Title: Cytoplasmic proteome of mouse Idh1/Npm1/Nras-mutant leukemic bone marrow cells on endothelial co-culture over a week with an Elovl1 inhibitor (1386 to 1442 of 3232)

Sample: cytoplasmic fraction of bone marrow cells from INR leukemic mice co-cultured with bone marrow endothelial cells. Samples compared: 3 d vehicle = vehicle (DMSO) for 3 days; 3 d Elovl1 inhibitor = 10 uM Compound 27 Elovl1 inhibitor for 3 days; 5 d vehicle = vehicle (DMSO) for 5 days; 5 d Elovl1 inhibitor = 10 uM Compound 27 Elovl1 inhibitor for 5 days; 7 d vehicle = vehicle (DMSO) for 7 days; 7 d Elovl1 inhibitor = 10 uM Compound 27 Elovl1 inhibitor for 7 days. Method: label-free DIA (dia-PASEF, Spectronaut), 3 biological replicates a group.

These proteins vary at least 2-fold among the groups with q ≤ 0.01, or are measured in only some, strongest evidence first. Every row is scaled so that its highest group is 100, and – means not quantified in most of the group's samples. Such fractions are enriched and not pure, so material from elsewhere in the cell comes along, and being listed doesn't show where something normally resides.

{"Gene": "Prpf19", "Protein id": "Q99KP6", "Protein": "Pre-mRNA-processing factor 19", "3 d vehicle": 100, "3 d Elovl1 inhibitor": 73, "5 d vehicle": 71, "5 d Elovl1 inhibitor": 43, "7 d vehicle": 53, "7 d Elovl1 inhibitor": 34}
{"Gene": "Itprid2", "Protein id": "Q922B9", "Protein": "Protein ITPRID2", "3 d vehicle": 40, "3 d Elovl1 inhibitor": 67, "5 d vehicle": 49, "5 d Elovl1 inhibitor": 89, "7 d vehicle": 59, "7 d Elovl1 inhibitor": 100}
{"Gene": "Nudt16", "Protein id": "Q6P3D0", "Protein": "U8 snoRNA-decapping enzyme", "3 d vehicle": 52, "3 d Elovl1 inhibitor": 42, "5 d vehicle": 55, "5 d Elovl1 inhibitor": 49, "7 d vehicle": 100, "7 d Elovl1 inhibitor": 79}
{"Gene": "Scaf4", "Protein id": "Q7TSH6", "Protein": "SR-related and CTD-associated factor 4", "3 d vehicle": 100, "3 d Elovl1 inhibitor": 94, "5 d vehicle": 87, "5 d Elovl1 inhibitor": 53, "7 d vehicle": 50, "7 d Elovl1 inhibitor": 42}
{"Gene": "Epm2a", "Protein id": "Q9WUA5", "Protein": "Laforin", "3 d vehicle": 29, "3 d Elovl1 inhibitor": 21, "5 d vehicle": 43, "5 d Elovl1 inhibitor": 50, "7 d vehicle": 60, "7 d Elovl1 inhibitor": 100}
{"Gene": "Ncoa2", "Protein id": "Q61026", "Protein": "Nuclear receptor coactivator 2", "3 d vehicle": 100, "3 d Elovl1 inhibitor": 75, "5 d vehicle": 86, "5 d Elovl1 inhibitor": 48, "7 d vehicle": 69, "7 d Elovl1 inhibitor": 39}
{"Gene": "Mbd3", "Protein id": "Q9Z2D8", "Protein": "Methyl-CpG-binding domain protein 3", "3 d vehicle": 91, "3 d Elovl1 inhibitor": 100, "5 d vehicle": 57, "5 d Elovl1 inhibitor": 47, "7 d vehicle": 32, "7 d Elovl1 inhibitor": 34}
{"Gene": "Rpusd2", "Protein id": "Q149F1", "Protein": "Pseudouridylate synthase RPUSD2", "3 d vehicle": 100, "3 d Elovl1 inhibitor": 84, "5 d vehicle": 82, "5 d Elovl1 inhibitor": 48, "7 d vehicle": 60, "7 d Elovl1 inhibitor": 31}
{"Gene": "Gpsm1", "Protein id": "Q6IR34", "Protein": "G-protein-signaling modulator 1", "3 d vehicle": 100, "3 d Elovl1 inhibitor": 73, "5 d vehicle": 74, "5 d Elovl1 inhibitor": 56, "7 d vehicle": 53, "7 d Elovl1 inhibitor": 40}
{"Gene": "Hk3", "Protein id": "Q3TRM8", "Protein": "Hexokinase-3", "3 d vehicle": 58, "3 d Elovl1 inhibitor": 45, "5 d vehicle": 76, "5 d Elovl1 inhibitor": 58, "7 d vehicle": 100, "7 d Elovl1 inhibitor": 87}
{"Gene": "Sqor", "Protein id": "Q9R112", "Protein": "Sulfide:quinone oxidoreductase, mitochondrial", "3 d vehicle": 18, "3 d Elovl1 inhibitor": 39, "5 d vehicle": 21, "5 d Elovl1 inhibitor": 30, "7 d vehicle": 26, "7 d Elovl1 inhibitor": 100}
{"Gene": "Npc2", "Protein id": "Q9Z0J0", "Protein": "NPC intracellular cholesterol transporter 2", "3 d vehicle": 30, "3 d Elovl1 inhibitor": 32, "5 d vehicle": 47, "5 d Elovl1 inhibitor": 71, "7 d vehicle": 65, "7 d Elovl1 inhibitor": 100}
{"Gene": "Nbeal2", "Protein id": "Q6ZQA0", "Protein": "Neurobeachin-like protein 2", "3 d vehicle": 57, "3 d Elovl1 inhibitor": 45, "5 d vehicle": 67, "5 d Elovl1 inhibitor": 64, "7 d vehicle": 100, "7 d Elovl1 inhibitor": 78}
{"Gene": "Gse1", "Protein id": "Q3U3C9", "Protein": "Genetic suppressor element 1", "3 d vehicle": 100, "3 d Elovl1 inhibitor": 66, "5 d vehicle": 80, "5 d Elovl1 inhibitor": 40, "7 d vehicle": 57, "7 d Elovl1 inhibitor": 30}
{"Gene": "H2-Q7", "Protein id": "P14429", "Protein": "H-2 class I histocompatibility antigen, Q7 alpha chain", "3 d vehicle": 30, "3 d Elovl1 inhibitor": 38, "5 d vehicle": 70, "5 d Elovl1 inhibitor": 40, "7 d vehicle": 100, "7 d Elovl1 inhibitor": 51}
{"Gene": "U2af1", "Protein id": "Q9D883", "Protein": "Splicing factor U2AF 35 kDa subunit", "3 d vehicle": 94, "3 d Elovl1 inhibitor": 100, "5 d vehicle": 84, "5 d Elovl1 inhibitor": 65, "7 d vehicle": 59, "7 d Elovl1 inhibitor": 41}
{"Gene": "Irf7", "Protein id": "P70434", "Protein": "Interferon regulatory factor 7", "3 d vehicle": 35, "3 d Elovl1 inhibitor": 57, "5 d vehicle": 40, "5 d Elovl1 inhibitor": 100, "7 d vehicle": 54, "7 d Elovl1 inhibitor": 86}
{"Gene": "Cdt1", "Protein id": "Q8R4E9", "Protein": "DNA replication factor Cdt1", "3 d vehicle": 100, "3 d Elovl1 inhibitor": 76, "5 d vehicle": 44, "5 d Elovl1 inhibitor": 35, "7 d vehicle": 36, "7 d Elovl1 inhibitor": 33}
{"Gene": "Dimt1", "Protein id": "Q9D0D4", "Protein": "Dimethyladenosine transferase", "3 d vehicle": 100, "3 d Elovl1 inhibitor": 73, "5 d vehicle": 83, "5 d Elovl1 inhibitor": 42, "7 d vehicle": 52, "7 d Elovl1 inhibitor": 34}
{"Gene": "Zyx", "Protein id": "Q62523", "Protein": "Zyxin", "3 d vehicle": 53, "3 d Elovl1 inhibitor": 40, "5 d vehicle": 76, "5 d Elovl1 inhibitor": 73, "7 d vehicle": 100, "7 d Elovl1 inhibitor": 91}
{"Gene": "Twf1", "Protein id": "Q91YR1", "Protein": "Twinfilin-1", "3 d vehicle": 46, "3 d Elovl1 inhibitor": 46, "5 d vehicle": 63, "5 d Elovl1 inhibitor": 78, "7 d vehicle": 90, "7 d Elovl1 inhibitor": 100}
{"Gene": "Ing2", "Protein id": "Q9ESK4", "Protein": "Inhibitor of growth protein 2", "3 d vehicle": 100, "3 d Elovl1 inhibitor": 87, "5 d vehicle": 44, "5 d Elovl1 inhibitor": 41, "7 d vehicle": 31, "7 d Elovl1 inhibitor": 26}
{"Gene": "Tsen54", "Protein id": "Q8C2A2", "Protein": "tRNA-splicing endonuclease subunit Sen54", "3 d vehicle": 100, "3 d Elovl1 inhibitor": 82, "5 d vehicle": 66, "5 d Elovl1 inhibitor": 49, "7 d vehicle": 54, "7 d Elovl1 inhibitor": 39}
{"Gene": "Rdh5", "Protein id": "O55240", "Protein": "Retinol dehydrogenase 5", "3 d vehicle": 28, "3 d Elovl1 inhibitor": 40, "5 d vehicle": 31, "5 d Elovl1 inhibitor": 100, "7 d vehicle": 30, "7 d Elovl1 inhibitor": 80}
{"Gene": "Arpc1b", "Protein id": "Q9WV32", "Protein": "Actin-related protein 2/3 complex subunit 1B", "3 d vehicle": 52, "3 d Elovl1 inhibitor": 43, "5 d vehicle": 63, "5 d Elovl1 inhibitor": 68, "7 d vehicle": 94, "7 d Elovl1 inhibitor": 100}
{"Gene": "Eme1", "Protein id": "Q8BJW7", "Protein": "Structure-specific endonuclease subunit EME1", "3 d vehicle": 100, "3 d Elovl1 inhibitor": 68, "5 d vehicle": 45, "5 d Elovl1 inhibitor": 29, "7 d vehicle": 10, "7 d Elovl1 inhibitor": "–"}
{"Gene": "Myo1g", "Protein id": "Q5SUA5", "Protein": "Unconventional myosin-Ig", "3 d vehicle": 41, "3 d Elovl1 inhibitor": 49, "5 d vehicle": 69, "5 d Elovl1 inhibitor": 81, "7 d vehicle": 100, "7 d Elovl1 inhibitor": 100}
{"Gene": "Znf326", "Protein id": "O88291", "Protein": "DBIRD complex subunit ZNF326", "3 d vehicle": 84, "3 d Elovl1 inhibitor": 100, "5 d vehicle": 57, "5 d Elovl1 inhibitor": 55, "7 d vehicle": 34, "7 d Elovl1 inhibitor": 32}
{"Gene": "Ing1", "Protein id": "Q9QXV3", "Protein": "Inhibitor of growth protein 1", "3 d vehicle": 100, "3 d Elovl1 inhibitor": 92, "5 d vehicle": 74, "5 d Elovl1 inhibitor": 52, "7 d vehicle": 53, "7 d Elovl1 inhibitor": 25}
{"Gene": "Clpp", "Protein id": "O88696", "Protein": "ATP-dependent Clp protease proteolytic subunit, mitochondrial", "3 d vehicle": 54, "3 d Elovl1 inhibitor": 62, "5 d vehicle": 100, "5 d Elovl1 inhibitor": 58, "7 d vehicle": 25, "7 d Elovl1 inhibitor": 37}
{"Gene": "Wtap", "Protein id": "Q9ER69", "Protein": "Pre-mRNA-splicing regulator WTAP", "3 d vehicle": 100, "3 d Elovl1 inhibitor": 85, "5 d vehicle": 62, "5 d Elovl1 inhibitor": 45, "7 d vehicle": 39, "7 d Elovl1 inhibitor": 36}
{"Gene": "Etv3", "Protein id": "Q8R4Z4", "Protein": "ETS translocation variant 3", "3 d vehicle": 97, "3 d Elovl1 inhibitor": 100, "5 d vehicle": 49, "5 d Elovl1 inhibitor": 47, "7 d vehicle": 36, "7 d Elovl1 inhibitor": 48}
{"Gene": "Ywhag", "Protein id": "P61982", "Protein": "14-3-3 protein gamma", "3 d vehicle": 47, "3 d Elovl1 inhibitor": 45, "5 d vehicle": 61, "5 d Elovl1 inhibitor": 78, "7 d vehicle": 94, "7 d Elovl1 inhibitor": 100}
{"Gene": "Raet1b", "Protein id": "O08603", "Protein": "Retinoic acid early-inducible protein 1-beta", "3 d vehicle": 30, "3 d Elovl1 inhibitor": 54, "5 d vehicle": 47, "5 d Elovl1 inhibitor": 84, "7 d vehicle": 61, "7 d Elovl1 inhibitor": 100}
{"Gene": "Trim24", "Protein id": "Q64127", "Protein": "Transcription intermediary factor 1-alpha", "3 d vehicle": 100, "3 d Elovl1 inhibitor": 84, "5 d vehicle": 74, "5 d Elovl1 inhibitor": 44, "7 d vehicle": 65, "7 d Elovl1 inhibitor": 37}
{"Gene": "Dcun1d5", "Protein id": "Q9CXV9", "Protein": "DCN1-like protein 5", "3 d vehicle": 100, "3 d Elovl1 inhibitor": 94, "5 d vehicle": 89, "5 d Elovl1 inhibitor": 64, "7 d vehicle": 63, "7 d Elovl1 inhibitor": 42}
{"Gene": "Cep43", "Protein id": "Q66JX5", "Protein": "Centrosomal protein 43", "3 d vehicle": 100, "3 d Elovl1 inhibitor": 87, "5 d vehicle": 81, "5 d Elovl1 inhibitor": 57, "7 d vehicle": 58, "7 d Elovl1 inhibitor": 43}
{"Gene": "Synj1", "Protein id": "Q8CHC4", "Protein": "Synaptojanin-1", "3 d vehicle": 48, "3 d Elovl1 inhibitor": 47, "5 d vehicle": 61, "5 d Elovl1 inhibitor": 82, "7 d vehicle": 85, "7 d Elovl1 inhibitor": 100}
{"Gene": "Sdad1", "Protein id": "Q80UZ2", "Protein": "Protein SDA1 homolog", "3 d vehicle": 100, "3 d Elovl1 inhibitor": 95, "5 d vehicle": 76, "5 d Elovl1 inhibitor": 70, "7 d vehicle": 58, "7 d Elovl1 inhibitor": 38}
{"Gene": "Baz1b", "Protein id": "Q9Z277", "Protein": "Tyrosine-protein kinase BAZ1B", "3 d vehicle": 73, "3 d Elovl1 inhibitor": 100, "5 d vehicle": 33, "5 d Elovl1 inhibitor": 49, "7 d vehicle": 21, "7 d Elovl1 inhibitor": 55}
{"Gene": "Tet2", "Protein id": "Q4JK59", "Protein": "Methylcytosine dioxygenase TET2", "3 d vehicle": 100, "3 d Elovl1 inhibitor": 70, "5 d vehicle": 97, "5 d Elovl1 inhibitor": 49, "7 d vehicle": 73, "7 d Elovl1 inhibitor": 29}
{"Gene": "Ubxn6", "Protein id": "Q99PL6", "Protein": "UBX domain-containing protein 6", "3 d vehicle": 56, "3 d Elovl1 inhibitor": 48, "5 d vehicle": 73, "5 d Elovl1 inhibitor": 70, "7 d vehicle": 100, "7 d Elovl1 inhibitor": 91}
{"Gene": "Nol6", "Protein id": "Q8R5K4", "Protein": "Nucleolar protein 6", "3 d vehicle": 91, "3 d Elovl1 inhibitor": 100, "5 d vehicle": 51, "5 d Elovl1 inhibitor": 44, "7 d vehicle": 29, "7 d Elovl1 inhibitor": 40}
{"Gene": "Nlrc4", "Protein id": "Q3UP24", "Protein": "NLR family CARD domain-containing protein 4", "3 d vehicle": 50, "3 d Elovl1 inhibitor": 46, "5 d vehicle": 55, "5 d Elovl1 inhibitor": 81, "7 d vehicle": 85, "7 d Elovl1 inhibitor": 100}
{"Gene": "Msi2", "Protein id": "Q920Q6", "Protein": "RNA-binding protein Musashi homolog 2", "3 d vehicle": 100, "3 d Elovl1 inhibitor": 89, "5 d vehicle": 73, "5 d Elovl1 inhibitor": 59, "7 d vehicle": 58, "7 d Elovl1 inhibitor": 40}
{"Gene": "Prpf4", "Protein id": "Q9DAW6", "Protein": "U4/U6 small nuclear ribonucleoprotein Prp4", "3 d vehicle": 100, "3 d Elovl1 inhibitor": 79, "5 d vehicle": 66, "5 d Elovl1 inhibitor": 46, "7 d vehicle": 53, "7 d Elovl1 inhibitor": 42}
{"Gene": "Prkar2b", "Protein id": "P31324", "Protein": "cAMP-dependent protein kinase type II-beta regulatory subunit", "3 d vehicle": 60, "3 d Elovl1 inhibitor": 43, "5 d vehicle": 92, "5 d Elovl1 inhibitor": 64, "7 d vehicle": 100, "7 d Elovl1 inhibitor": 85}
{"Gene": "Ppt2", "Protein id": "O35448", "Protein": "Lysosomal thioesterase PPT2", "3 d vehicle": 33, "3 d Elovl1 inhibitor": 56, "5 d vehicle": 51, "5 d Elovl1 inhibitor": 86, "7 d vehicle": 80, "7 d Elovl1 inhibitor": 100}
{"Gene": "Mcrip2", "Protein id": "Q9CQB2", "Protein": "MAPK regulated corepressor interacting protein 2", "3 d vehicle": 100, "3 d Elovl1 inhibitor": 89, "5 d vehicle": 75, "5 d Elovl1 inhibitor": 47, "7 d vehicle": 45, "7 d Elovl1 inhibitor": 30}
{"Gene": "Htatsf1", "Protein id": "Q8BGC0", "Protein": "17S U2 SnRNP complex component HTATSF1", "3 d vehicle": 100, "3 d Elovl1 inhibitor": 78, "5 d vehicle": 84, "5 d Elovl1 inhibitor": 49, "7 d vehicle": 69, "7 d Elovl1 inhibitor": 41}
{"Gene": "Morc2a", "Protein id": "Q69ZX6", "Protein": "ATPase MORC2A", "3 d vehicle": 100, "3 d Elovl1 inhibitor": 94, "5 d vehicle": 76, "5 d Elovl1 inhibitor": 61, "7 d vehicle": 43, "7 d Elovl1 inhibitor": 35}
{"Gene": "Bop1", "Protein id": "P97452", "Protein": "Ribosome biogenesis protein BOP1", "3 d vehicle": 100, "3 d Elovl1 inhibitor": 99, "5 d vehicle": 70, "5 d Elovl1 inhibitor": 68, "7 d vehicle": 58, "7 d Elovl1 inhibitor": 42}
{"Gene": "Sdhaf2", "Protein id": "Q8C6I2", "Protein": "Succinate dehydrogenase assembly factor 2, mitochondrial", "3 d vehicle": 73, "3 d Elovl1 inhibitor": 78, "5 d vehicle": 100, "5 d Elovl1 inhibitor": 44, "7 d vehicle": 29, "7 d Elovl1 inhibitor": 32}
{"Gene": "Mcam", "Protein id": "Q8R2Y2", "Protein": "Cell surface glycoprotein MUC18", "3 d vehicle": 43, "3 d Elovl1 inhibitor": 95, "5 d vehicle": 32, "5 d Elovl1 inhibitor": 100, "7 d vehicle": 31, "7 d Elovl1 inhibitor": 84}
{"Gene": "Stard4", "Protein id": "Q99JV5", "Protein": "StAR-related lipid transfer protein 4", "3 d vehicle": 100, "3 d Elovl1 inhibitor": 93, "5 d vehicle": 93, "5 d Elovl1 inhibitor": 70, "7 d vehicle": 81, "7 d Elovl1 inhibitor": 46}
{"Gene": "Ivd", "Protein id": "Q9JHI5", "Protein": "Isovaleryl-CoA dehydrogenase, mitochondrial", "3 d vehicle": 72, "3 d Elovl1 inhibitor": 100, "5 d vehicle": 64, "5 d Elovl1 inhibitor": 51, "7 d vehicle": 25, "7 d Elovl1 inhibitor": 53}
{"Gene": "Hs1bp3", "Protein id": "Q3TC93", "Protein": "HCLS1-binding protein 3", "3 d vehicle": 45, "3 d Elovl1 inhibitor": 46, "5 d vehicle": 60, "5 d Elovl1 inhibitor": 74, "7 d vehicle": 82, "7 d Elovl1 inhibitor": 100}